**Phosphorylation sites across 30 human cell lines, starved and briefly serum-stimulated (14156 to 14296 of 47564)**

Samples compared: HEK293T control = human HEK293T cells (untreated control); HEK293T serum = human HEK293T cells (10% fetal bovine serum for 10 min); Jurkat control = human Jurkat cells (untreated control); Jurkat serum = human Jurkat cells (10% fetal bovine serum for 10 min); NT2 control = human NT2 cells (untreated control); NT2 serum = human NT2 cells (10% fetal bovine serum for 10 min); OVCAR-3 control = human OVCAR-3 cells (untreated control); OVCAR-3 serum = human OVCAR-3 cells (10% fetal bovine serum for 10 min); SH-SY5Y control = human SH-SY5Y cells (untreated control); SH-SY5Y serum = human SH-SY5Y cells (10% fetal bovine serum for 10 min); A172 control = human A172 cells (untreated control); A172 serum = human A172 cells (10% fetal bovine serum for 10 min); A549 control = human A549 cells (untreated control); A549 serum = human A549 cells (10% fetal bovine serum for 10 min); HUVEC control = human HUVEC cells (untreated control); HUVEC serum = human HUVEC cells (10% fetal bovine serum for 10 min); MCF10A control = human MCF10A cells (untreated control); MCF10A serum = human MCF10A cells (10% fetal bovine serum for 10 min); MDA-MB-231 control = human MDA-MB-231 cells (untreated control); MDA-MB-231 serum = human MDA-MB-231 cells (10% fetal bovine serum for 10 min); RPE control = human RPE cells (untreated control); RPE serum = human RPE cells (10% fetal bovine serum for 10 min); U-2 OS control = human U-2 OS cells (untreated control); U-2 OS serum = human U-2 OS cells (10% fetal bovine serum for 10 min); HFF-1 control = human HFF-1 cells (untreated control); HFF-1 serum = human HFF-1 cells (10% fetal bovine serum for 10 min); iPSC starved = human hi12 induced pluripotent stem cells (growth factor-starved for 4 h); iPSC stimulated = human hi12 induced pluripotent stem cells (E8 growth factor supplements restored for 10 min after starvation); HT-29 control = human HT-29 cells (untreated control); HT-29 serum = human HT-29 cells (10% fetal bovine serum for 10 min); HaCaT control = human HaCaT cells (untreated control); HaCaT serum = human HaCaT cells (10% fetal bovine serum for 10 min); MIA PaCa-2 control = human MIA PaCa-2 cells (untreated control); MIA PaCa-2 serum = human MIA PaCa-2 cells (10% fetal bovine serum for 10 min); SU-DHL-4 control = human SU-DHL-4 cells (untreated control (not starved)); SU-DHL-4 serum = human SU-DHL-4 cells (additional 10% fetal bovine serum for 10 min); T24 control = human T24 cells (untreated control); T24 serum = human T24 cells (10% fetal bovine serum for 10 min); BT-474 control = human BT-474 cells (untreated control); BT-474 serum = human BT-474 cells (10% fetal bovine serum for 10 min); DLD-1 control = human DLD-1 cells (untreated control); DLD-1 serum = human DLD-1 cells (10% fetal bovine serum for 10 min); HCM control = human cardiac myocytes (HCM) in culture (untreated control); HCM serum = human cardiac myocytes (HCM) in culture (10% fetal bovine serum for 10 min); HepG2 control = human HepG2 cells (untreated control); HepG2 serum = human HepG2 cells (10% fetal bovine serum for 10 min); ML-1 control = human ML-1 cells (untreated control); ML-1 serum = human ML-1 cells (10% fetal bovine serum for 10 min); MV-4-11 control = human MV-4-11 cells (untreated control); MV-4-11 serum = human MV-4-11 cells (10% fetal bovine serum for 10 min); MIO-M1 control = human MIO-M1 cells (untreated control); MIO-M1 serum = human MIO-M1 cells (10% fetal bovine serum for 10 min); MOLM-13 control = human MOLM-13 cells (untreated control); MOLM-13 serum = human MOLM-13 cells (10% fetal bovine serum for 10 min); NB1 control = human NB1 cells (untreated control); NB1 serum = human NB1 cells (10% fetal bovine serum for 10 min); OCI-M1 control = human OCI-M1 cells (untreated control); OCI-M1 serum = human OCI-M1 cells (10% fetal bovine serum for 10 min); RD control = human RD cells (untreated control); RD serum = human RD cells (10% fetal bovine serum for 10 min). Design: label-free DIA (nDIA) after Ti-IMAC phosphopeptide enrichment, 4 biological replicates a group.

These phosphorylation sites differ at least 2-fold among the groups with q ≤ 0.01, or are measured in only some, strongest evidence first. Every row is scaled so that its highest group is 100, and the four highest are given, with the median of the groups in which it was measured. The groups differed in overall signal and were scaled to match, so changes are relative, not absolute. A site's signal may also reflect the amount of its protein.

gene name	residue	accession	description	levels
WASHC2A	S1180	Q641Q2	WASH complex subunit 2A	RPE control (100), A172 serum (86), A172 control (85), HFF-1 control (84), median of 60 (48)
CBFA2T2	S270	O43439	Protein CBFA2T2	SH-SY5Y serum (100), NB1 serum (87), SH-SY5Y control (87), NB1 control (84), median of 38 (16)
SPEN	S2101	Q96T58	Msx2-interacting protein	HEK293T control (100), HaCaT control (74), HaCaT serum (67), HT-29 serum (67), median of 60 (6)
FRAT1	S252	Q92837	Proto-oncogene FRAT1	OVCAR-3 control (100), SU-DHL-4 control (84), HEK293T control (82), SU-DHL-4 serum (70), median of 34 (15)
NHSL1	T180	Q5SYE7	NHS-like protein 1	OVCAR-3 control (100), OVCAR-3 serum (79), DLD-1 control (47), HFF-1 serum (42), median of 46 (17)
MACF1	S7251	Q9UPN3	Microtubule-actin cross-linking factor 1, isoforms 1/2/3/4/5	HUVEC control (100), HUVEC serum (83), ML-1 serum (55), RPE control (52), median of 58 (18)
MAP7D2	S290	Q96T17	MAP7 domain-containing protein 2	NB1 control (100), HepG2 control (96), NB1 serum (85), HEK293T serum (62), median of 20 (33)
ATRIP	S239	Q8WXE1	ATR-interacting protein	OVCAR-3 serum (100), OVCAR-3 control (86), NT2 control (48), DLD-1 serum (40), median of 58 (17)
NCOR1	S1981	O75376	Nuclear receptor corepressor 1	MOLM-13 serum (100), MOLM-13 control (95), MDA-MB-231 serum (66), MV-4-11 control (63), median of 44 (29)
MIEF2	S13	Q96C03	Mitochondrial dynamics protein MID49	iPSC starved (100), iPSC stimulated (96), NT2 control (86), NT2 serum (72), median of 38 (16)
FAM83B	S709	Q5T0W9	Protein FAM83B	HaCaT control (100), DLD-1 serum (98), MCF10A serum (90), DLD-1 control (78), median of 16 (49)
CDC27	S435	P30260	Cell division cycle protein 27 homolog	HEK293T serum (100), MDA-MB-231 serum (88), HEK293T control (83), T24 serum (72), median of 40 (25)
ILDR2	S426	Q71H61	Immunoglobulin-like domain-containing receptor 2	U-2 OS control (100), MIO-M1 control (58), ML-1 control (50), DLD-1 control (44), median of 12 (14)
RPAIN	S18	Q86UA6	RPA-interacting protein	iPSC starved (100), NB1 control (88), MDA-MB-231 control (82), iPSC stimulated (79), median of 58 (29)
PML	S38	P29590	Protein PML	T24 control (100), T24 serum (66), HT-29 control (51), Jurkat control (44), median of 48 (14)
PCNX1	S117	Q96RV3	Pecanex-like protein 1	MCF10A control (100), MCF10A serum (79), OVCAR-3 serum (66), MDA-MB-231 serum (57), median of 42 (16)
TANC1	S270	Q9C0D5	Protein TANC1	HUVEC control (100), RPE control (99), RPE serum (92), HUVEC serum (81), median of 56 (30)
TPD52	S115	P55327	Tumor protein D52	SU-DHL-4 control (100), SU-DHL-4 serum (69), MOLM-13 serum (15), MOLM-13 control (10), median of 22 (1)
LPIN2	S243	Q92539	Phosphatidate phosphatase LPIN2	T24 serum (100), HepG2 control (97), HepG2 serum (96), BT-474 serum (63), median of 54 (16)
AFG2A	S274	Q8NB90	ATPase family gene 2 protein homolog A	iPSC stimulated (100), U-2 OS serum (93), iPSC starved (74), Jurkat serum (73), median of 50 (18)
SPECC1	S134	Q5M775	Cytospin-B	MIO-M1 control (100), MV-4-11 control (96), MV-4-11 serum (93), A549 control (80), median of 36 (20)
PSMC1	T434	P62191	26S proteasome regulatory subunit 4	BT-474 control (100), BT-474 serum (90), A549 control (86), A172 control (79), median of 56 (29)
EEF2K	S74	O00418	Eukaryotic elongation factor 2 kinase	HUVEC control (100), MV-4-11 serum (70), HFF-1 control (67), HUVEC serum (62), median of 58 (16)
NEK1	S868	Q96PY6	Serine/threonine-protein kinase Nek1	HCM control (100), HCM serum (97), RPE serum (77), RPE control (65), median of 54 (17)
USP36	S464	Q9P275	Ubiquitin carboxyl-terminal hydrolase 36	Jurkat control (100), HEK293T control (92), OCI-M1 control (88), Jurkat serum (87), median of 28 (43)
CCNE1	S391	P24864	G1/S-specific cyclin-E1	A549 control (100), A549 serum (94), OVCAR-3 serum (63), HEK293T control (57), median of 30 (22)
PRKD3	S543	O94806	Serine/threonine-protein kinase D3	SU-DHL-4 control (100), RD control (98), SU-DHL-4 serum (95), SH-SY5Y control (84), median of 32 (19)
LMCD1	S22	Q9NZU5	LIM and cysteine-rich domains protein 1	HFF-1 serum (100), OVCAR-3 control (71), OVCAR-3 serum (51), MIO-M1 serum (24), median of 20 (2)
TNS1	T813	Q9HBL0	Tensin-1	HFF-1 control (100), HFF-1 serum (91), HCM control (78), HCM serum (71), median of 16 (16)
NDEL1	S215	Q9GZM8	Nuclear distribution protein nudE-like 1	NB1 serum (100), NB1 control (92), HCM serum (69), HCM control (37), median of 50 (9)
GOLGB1	S2216	Q14789	Golgin subfamily B member 1	MCF10A control (100), MCF10A serum (65), SU-DHL-4 serum (53), ML-1 serum (39), median of 28 (7)
NAP1L4	S12	Q99733	Nucleosome assembly protein 1-like 4	NT2 serum (100), NT2 control (75), iPSC stimulated (53), iPSC starved (49), median of 58 (13)
ARHGAP21	S319	Q5T5U3	Rho GTPase-activating protein 21	HFF-1 control (100), HCM control (98), HFF-1 serum (95), RPE control (93), median of 58 (25)
STX12	S2	Q86Y82	Syntaxin-12	HUVEC serum (100), HUVEC control (73), RD serum (70), HCM serum (66), median of 54 (10)
PHC3	S315	Q8NDX5	Polyhomeotic-like protein 3	BT-474 serum (100), BT-474 control (90), A549 control (78), A549 serum (77), median of 52 (31)
ADH5	S351	P11766	Alcohol dehydrogenase class-3	A172 serum (100), OCI-M1 serum (96), A172 control (95), OCI-M1 control (86), median of 58 (24)
JCAD	S755	Q9P266	Junctional cadherin 5-associated protein	HFF-1 serum (100), HFF-1 control (60), HEK293T control (53), HUVEC serum (41), median of 24 (19)
SH2D4A	S124	Q9H788	SH2 domain-containing protein 4A	HCM control (100), A172 control (95), HCM serum (94), A172 serum (89), median of 32 (17)
SPATA33	S94	Q96N06	Spermatogenesis-associated protein 33	HT-29 serum (100), HT-29 control (94), NT2 control (64), HaCaT control (61), median of 58 (21)
KIF26B	S1953	Q2KJY2	Kinesin-like protein KIF26B	NB1 serum (100), HFF-1 serum (77), NB1 control (35), SH-SY5Y serum (33), median of 18 (18)
EPB41	S540	P11171	Protein 4.1	ML-1 control (100), ML-1 serum (90), HepG2 control (72), Jurkat control (54), median of 40 (14)
EPPK1	T34	P58107	Epiplakin	HT-29 control (100), HT-29 serum (94), HepG2 serum (91), HepG2 control (76), median of 20 (5)
MICAL3	S1310	Q7RTP6	[F-actin]-monooxygenase MICAL3	NB1 control (100), NB1 serum (100), MIO-M1 serum (53), MIO-M1 control (51), median of 60 (19)
C9orf72	S9	Q96LT7	Guanine nucleotide exchange factor C9orf72	NB1 serum (100), NB1 control (94), U-2 OS serum (52), MCF10A control (47), median of 36 (18)
ZC3H7A	T210	Q8IWR0	Zinc finger CCCH domain-containing protein 7A	NB1 serum (100), NB1 control (90), A172 serum (75), RD serum (70), median of 58 (22)
IRF6	T44	O14896	Interferon regulatory factor 6	HT-29 control (100), HT-29 serum (92), T24 control (53), T24 serum (30), median of 16 (9)
SLC14A1	S4	Q13336	Urea transporter 1	HCM control (100), HCM serum (96), RPE control (1), HFF-1 control (<1), median of 8 (<1)
PLEKHA7	S448	Q6IQ23	Pleckstrin homology domain-containing family A member 7	HaCaT control (100), HaCaT serum (77), HT-29 control (70), HT-29 serum (51), median of 30 (9)
TJP1	S1413	Q07157	Tight junction protein 1	iPSC stimulated (100), T24 control (78), NT2 serum (68), U-2 OS control (66), median of 48 (15)
TDRD7	S190	Q8NHU6	Tudor domain-containing protein 7	MOLM-13 control (100), MOLM-13 serum (91), RD serum (51), RD control (44), median of 44 (5)
TRIO	S2375	O75962	Triple functional domain protein	HCM serum (100), U-2 OS serum (52), MIO-M1 serum (49), U-2 OS control (47), median of 26 (22)
ANK3	S916	Q12955	Ankyrin-3	HCM control (100), HCM serum (98), HEK293T control (40), MCF10A serum (37), median of 26 (12)
FTSJ3	T573	Q8IY81	pre-rRNA 2'-O-ribose RNA methyltransferase FTSJ3	U-2 OS serum (100), A549 serum (90), Jurkat control (87), OVCAR-3 serum (84), median of 60 (42)
C19orf47	S306	Q8N9M1	Uncharacterized protein C19orf47	OVCAR-3 control (100), OVCAR-3 serum (96), SU-DHL-4 control (48), Jurkat serum (44), median of 36 (17)
GARRE1	S723	O15063	Granule associated Rac and RHOG effector protein 1	HUVEC control (100), HUVEC serum (95), RPE control (61), RPE serum (56), median of 60 (27)
CEP170	T863	Q5SW79	Centrosomal protein of 170 kDa	SH-SY5Y control (100), NB1 control (99), SH-SY5Y serum (95), NB1 serum (87), median of 42 (30)
ACADVL	S522	P49748	Very long-chain specific acyl-CoA dehydrogenase, mitochondrial	MV-4-11 control (100), MV-4-11 serum (95), HT-29 control (50), U-2 OS serum (48), median of 28 (15)
RIF1	S1893	Q5UIP0	Telomere-associated protein RIF1	OCI-M1 serum (100), RD control (100), RD serum (96), OCI-M1 control (96), median of 52 (38)
TRIO	S1258	O75962	Triple functional domain protein	HCM control (100), HCM serum (56), HFF-1 control (43), HFF-1 serum (42), median of 34 (9)
TCF20	S538	Q9UGU0	Transcription factor 20	OCI-M1 control (100), NT2 control (96), OCI-M1 serum (88), HT-29 control (79), median of 56 (25)
ZNF446	S362	Q9NWS9	Zinc finger protein 446	MV-4-11 serum (100), MV-4-11 control (87), HFF-1 serum (86), BT-474 serum (79), median of 60 (21)
CEP350	S1502	Q5VT06	Centrosome-associated protein 350	SH-SY5Y control (100), SH-SY5Y serum (81), HaCaT control (79), SU-DHL-4 serum (76), median of 44 (17)
PRRC2A	S1004	P48634	Protein PRRC2A	NB1 serum (100), OVCAR-3 serum (89), HFF-1 serum (85), NB1 control (84), median of 60 (36)
SRCIN1	S513	Q9C0H9	SRC kinase signaling inhibitor 1	BT-474 serum (100), BT-474 control (54), HepG2 serum (2), ML-1 serum (1), median of 16 (<1)
GPATCH8	S738	Q9UKJ3	G patch domain-containing protein 8	Jurkat control (100), Jurkat serum (95), HEK293T control (94), MIA PaCa-2 control (81), median of 60 (33)
CECR2	S1312	Q9BXF3	Chromatin remodeling regulator CECR2	iPSC stimulated (100), iPSC starved (96), NT2 serum (71), NT2 control (58), median of 14 (16)
OSBPL8	S305	Q9BZF1	Oxysterol-binding protein-related protein 8	Jurkat control (100), Jurkat serum (78), MIA PaCa-2 serum (53), MOLM-13 serum (35), median of 44 (10)
TMEM108	S539	Q6UXF1	Transmembrane protein 108	NB1 control (100), NB1 serum (76), SH-SY5Y serum (5), SH-SY5Y control (3), median of 10 (1)
LMNB2	S424	Q03252	Lamin-B2	MCF10A control (100), MCF10A serum (69), HaCaT control (35), HaCaT serum (34), median of 60 (5)
TACC2	S2569	O95359	Transforming acidic coiled-coil-containing protein 2	A549 control (100), A549 serum (93), MCF10A control (85), HaCaT control (72), median of 54 (16)
SENP6	S350	Q9GZR1	Sentrin-specific protease 6	MOLM-13 serum (100), MOLM-13 control (99), iPSC starved (44), iPSC stimulated (40), median of 42 (15)
BTBD7	T964	Q9P203	BTB/POZ domain-containing protein 7	SH-SY5Y control (100), SH-SY5Y serum (94), OVCAR-3 control (59), ML-1 control (45), median of 40 (17)
RBSN	S601	Q9H1K0	Rabenosyn-5	OVCAR-3 control (100), NB1 control (92), OVCAR-3 serum (86), NB1 serum (44), median of 38 (5)
SUPT5H	T828	O00267	Transcription elongation factor SPT5	OVCAR-3 serum (100), OVCAR-3 control (74), OCI-M1 serum (63), MOLM-13 control (49), median of 54 (12)
RIF1	S1554	Q5UIP0	Telomere-associated protein RIF1	Jurkat serum (100), Jurkat control (72), A549 serum (49), NT2 serum (48), median of 56 (14)
EEF1A1	S396	P68104	Elongation factor 1-alpha 1	MOLM-13 serum (100), MOLM-13 control (83), MV-4-11 serum (75), Jurkat control (75), median of 58 (7)
SATB2	T467	Q9UPW6	DNA-binding protein SATB2	OCI-M1 control (100), OCI-M1 serum (99), DLD-1 serum (50), DLD-1 control (40), median of 20 (12)
CRYBG3	S1934	Q68DQ2	Very large A-kinase anchor protein	HFF-1 control (100), HaCaT control (95), A549 control (85), T24 control (76), median of 46 (29)
PRR14	T194	Q9BWN1	Proline-rich protein 14	A172 control (100), HUVEC serum (88), HUVEC control (87), HepG2 control (83), median of 50 (26)
HIVEP1	S1180	P15822	Zinc finger protein 40	HUVEC serum (100), MIA PaCa-2 control (82), HUVEC control (82), BT-474 control (80), median of 56 (8)
TBC1D4	S314	O60343	TBC1 domain family member 4	iPSC stimulated (100), BT-474 control (93), DLD-1 control (73), iPSC starved (71), median of 42 (21)
SP4	S46	Q02446	Transcription factor Sp4	HT-29 control (100), HT-29 serum (95), SH-SY5Y control (84), HepG2 serum (82), median of 52 (14)
ZGRF1	S880	Q86YA3	5'-3' DNA helicase ZGRF1	SH-SY5Y control (100), SH-SY5Y serum (90), NT2 control (86), HEK293T control (65), median of 34 (18)
EHD4	S162	Q9H223	EH domain-containing protein 4	ML-1 serum (100), ML-1 control (100), HUVEC control (91), HUVEC serum (80), median of 42 (13)
PLEKHG2	S1049	Q9H7P9	Pleckstrin homology domain-containing family G member 2	OVCAR-3 control (100), OVCAR-3 serum (95), A549 control (30), A172 control (28), median of 52 (11)
DTL	S679	Q9NZJ0	Denticleless protein homolog	NT2 control (100), Jurkat serum (100), NT2 serum (91), Jurkat control (91), median of 30 (10)
MBP	S96	P02686	Myelin basic protein	MCF10A serum (100), HaCaT serum (66), DLD-1 serum (65), OVCAR-3 control (57), median of 44 (27)
LMF1	S29	Q96S06	Lipase maturation factor 1	ML-1 serum (100), BT-474 serum (97), BT-474 control (81), HCM serum (61), median of 26 (15)
CBX5	S92	P45973	Chromobox protein homolog 5	SH-SY5Y control (100), OVCAR-3 control (98), T24 control (83), HaCaT serum (81), median of 58 (28)
TUBB4B	T312	P68371	Tubulin beta-4B chain	OCI-M1 serum (100), OCI-M1 control (97), MOLM-13 serum (88), MOLM-13 control (84), median of 20 (21)
MTCH1	S4	Q9NZJ7	Mitochondrial carrier homolog 1	MCF10A control (100), MCF10A serum (90), ML-1 control (67), HFF-1 control (59), median of 24 (8)
MYO9B	T1271	Q13459	Unconventional myosin-IXb	A172 control (100), HUVEC serum (98), A172 serum (94), HUVEC control (81), median of 60 (21)
MYH9	S1294	P35579	Myosin-9	HFF-1 control (100), HUVEC control (83), RPE control (61), Jurkat control (53), median of 26 (16)
UBAP2L	T425	Q14157	Ubiquitin-associated protein 2-like	NB1 control (100), BT-474 control (56), iPSC starved (54), iPSC stimulated (54), median of 60 (26)
TAX1BP3	S61	O14907	Tax1-binding protein 3	HaCaT control (100), HaCaT serum (98), A172 control (92), A172 serum (87), median of 60 (19)
BCL9	T144	O00512	B-cell CLL/lymphoma 9 protein	NB1 control (100), RD control (75), RD serum (52), SH-SY5Y control (51), median of 24 (6)
NES	S894	P48681	Nestin	RD serum (100), HUVEC serum (87), HUVEC control (73), RD control (69), median of 24 (19)
PKM	S77	P14618	Pyruvate kinase PKM	HFF-1 control (100), HFF-1 serum (78), RPE serum (70), RPE control (67), median of 60 (19)
TARS3	S453	A2RTX5	Threonine--tRNA ligase 2, cytoplasmic	HepG2 control (100), RD control (99), RD serum (93), NB1 control (88), median of 50 (21)
DNAJC6	Y752	O75061	Auxilin	NB1 serum (100), NB1 control (95), OCI-M1 serum (38), OCI-M1 control (23), median of 34 (7)
MAGI3	S953	Q5TCQ9	Membrane-associated guanylate kinase, WW and PDZ domain-containing protein 3	HT-29 control (100), HEK293T control (97), HT-29 serum (92), HEK293T serum (83), median of 56 (34)
CCNH	S132	P51946	Cyclin-H	U-2 OS serum (100), U-2 OS control (91), Jurkat control (85), OCI-M1 control (84), median of 42 (42)
NUMB	S438	P49757	Protein numb homolog	HFF-1 serum (100), HFF-1 control (86), HCM serum (65), MCF10A serum (62), median of 60 (21)
HPS5	S679	Q9UPZ3	BLOC-2 complex member HPS5	HEK293T control (100), HepG2 control (96), MOLM-13 serum (96), Jurkat serum (89), median of 46 (37)
FMNL1	T1020	O95466	Formin-like protein 1	Jurkat control (100), MDA-MB-231 serum (98), MDA-MB-231 control (83), SU-DHL-4 control (68), median of 18 (37)
PIK3R4	S853	Q99570	Phosphoinositide 3-kinase regulatory subunit 4	SU-DHL-4 serum (100), MIA PaCa-2 control (74), MIA PaCa-2 serum (66), SU-DHL-4 control (43), median of 22 (13)
STRN3	S202	Q13033	Striatin-3	HepG2 serum (100), ML-1 serum (96), HUVEC control (77), ML-1 control (72), median of 50 (23)
MAP1A	S2256	P78559	Microtubule-associated protein 1A	HFF-1 control (100), A172 control (48), A172 serum (47), HFF-1 serum (42), median of 24 (10)
ZNF174	S188	Q15697	Zinc finger protein 174	OCI-M1 serum (100), OCI-M1 control (100), NB1 serum (88), NB1 control (84), median of 48 (13)
SLC25A46	Y73	Q96AG3	Mitochondrial outer membrane protein SLC25A46	A172 control (100), BT-474 serum (87), A172 serum (86), NB1 control (82), median of 32 (23)
PACS1	S417	Q6VY07	Phosphofurin acidic cluster sorting protein 1	HFF-1 serum (100), HCM serum (60), HFF-1 control (47), A172 serum (34), median of 34 (17)
BPTF	S1231	Q12830	Nucleosome-remodeling factor subunit BPTF	iPSC stimulated (100), iPSC starved (96), HEK293T control (95), NT2 control (94), median of 54 (43)
MICAL3	S2002	Q7RTP6	[F-actin]-monooxygenase MICAL3	MIA PaCa-2 control (100), T24 serum (79), MIA PaCa-2 serum (77), NB1 control (71), median of 44 (12)
PPP1R18	S54	Q6NYC8	Phostensin	U-2 OS serum (100), MIA PaCa-2 control (81), U-2 OS control (80), A172 serum (76), median of 52 (36)
KIAA0930	S358	Q6ICG6	Uncharacterized protein KIAA0930	MOLM-13 control (100), MOLM-13 serum (86), MV-4-11 control (53), MV-4-11 serum (35), median of 32 (8)
MSH6	S79	P52701	DNA mismatch repair protein Msh6	SH-SY5Y control (100), iPSC stimulated (99), iPSC starved (88), SH-SY5Y serum (84), median of 52 (18)
SGIP1	S169	Q9BQI5	SH3-containing GRB2-like protein 3-interacting protein 1	HFF-1 control (100), HFF-1 serum (84), HUVEC serum (24), SH-SY5Y serum (20), median of 14 (12)
JPT2	S30	Q9H910	Jupiter microtubule associated homolog 2	T24 control (100), T24 serum (89), U-2 OS control (74), U-2 OS serum (71), median of 60 (26)
L3MBTL2	S688	Q969R5	Lethal(3)malignant brain tumor-like protein 2	Jurkat serum (100), Jurkat control (79), iPSC stimulated (63), U-2 OS serum (55), median of 46 (23)
SARG	S429	Q9BW04	Specifically androgen-regulated gene protein	MCF10A serum (100), HaCaT serum (71), DLD-1 serum (45), HT-29 serum (37), median of 14 (19)
STAT2	S595	P52630	Signal transducer and activator of transcription 2	HFF-1 serum (100), SU-DHL-4 control (95), SU-DHL-4 serum (66), MIO-M1 serum (62), median of 42 (10)
MIDEAS	Y654	Q6PJG2	Mitotic deacetylase-associated SANT domain protein	U-2 OS serum (100), OCI-M1 control (98), MV-4-11 serum (59), Jurkat control (51), median of 32 (7)
PPP1R10	S398	Q96QC0	Serine/threonine-protein phosphatase 1 regulatory subunit 10	SU-DHL-4 serum (100), SU-DHL-4 control (90), OVCAR-3 control (63), OVCAR-3 serum (60), median of 26 (12)
PML	S530	P29590	Protein PML	A172 serum (100), A172 control (94), HUVEC serum (58), HFF-1 serum (55), median of 60 (19)
SHROOM3	S913	Q8TF72	Protein Shroom3	DLD-1 serum (100), BT-474 serum (81), OVCAR-3 serum (81), RPE serum (52), median of 48 (16)
MIS18A	S233	Q9NYP9	Protein Mis18-alpha	MOLM-13 control (100), MOLM-13 serum (90), MV-4-11 serum (84), OCI-M1 control (76), median of 46 (11)
PEX11G	S164	Q96HA9	Peroxisomal membrane protein 11C	BT-474 control (100), BT-474 serum (100), HCM control (65), T24 control (62), median of 40 (15)
MADD	S813	Q8WXG6	MAP kinase-activating death domain protein	NB1 serum (100), NB1 control (72), HFF-1 serum (65), HaCaT control (49), median of 60 (22)
LASP1	T104	Q14847	LIM and SH3 domain protein 1	BT-474 serum (100), BT-474 control (99), HFF-1 control (66), HUVEC serum (45), median of 60 (16)
NMT1	S83	P30419	Glycylpeptide N-tetradecanoyltransferase 1	HCM serum (100), HFF-1 serum (71), ML-1 serum (58), OVCAR-3 serum (51), median of 60 (12)
FAM241B	S28	Q96D05	Protein FAM241B	NB1 control (100), NB1 serum (92), OVCAR-3 control (76), OVCAR-3 serum (54), median of 22 (14)
GID8	S2	Q9NWU2	Glucose-induced degradation protein 8 homolog	Jurkat serum (100), Jurkat control (81), MOLM-13 serum (50), OCI-M1 control (46), median of 50 (23)
PRPF8	S679	Q6P2Q9	Pre-mRNA-processing-splicing factor 8	Jurkat control (100), Jurkat serum (37), SU-DHL-4 serum (30), SU-DHL-4 control (29), median of 24 (6)
RBM15	S212	Q96T37	RNA-binding protein 15	SU-DHL-4 control (100), SU-DHL-4 serum (90), NT2 control (56), Jurkat control (49), median of 52 (25)
ANAPC1	S555	Q9H1A4	Anaphase-promoting complex subunit 1	HFF-1 serum (100), DLD-1 serum (70), A549 serum (58), MIA PaCa-2 serum (56), median of 60 (17)
RAP1B	S11	P61224	Ras-related protein Rap-1b	ML-1 control (100), ML-1 serum (79), MIO-M1 control (60), MIO-M1 serum (46), median of 60 (17)
SLC6A6	S21	P31641	Sodium- and chloride-dependent taurine transporter	A549 control (100), iPSC starved (92), NB1 control (85), A549 serum (84), median of 46 (6)
ABCC5	S509	O15440	ATP-binding cassette sub-family C member 5	HaCaT serum (100), HaCaT control (91), HepG2 serum (41), HepG2 control (38), median of 60 (12)
SRSF10	S131	O75494	Serine/arginine-rich splicing factor 10	HEK293T control (100), NT2 control (91), SH-SY5Y control (83), Jurkat serum (75), median of 60 (24)
BRD8	T175	Q9H0E9	Bromodomain-containing protein 8	SU-DHL-4 control (100), T24 control (94), SH-SY5Y serum (74), SU-DHL-4 serum (72), median of 52 (15)
MED13	S749	Q9UHV7	Mediator of RNA polymerase II transcription subunit 13	U-2 OS serum (100), RPE serum (85), HaCaT serum (73), U-2 OS control (66), median of 46 (18)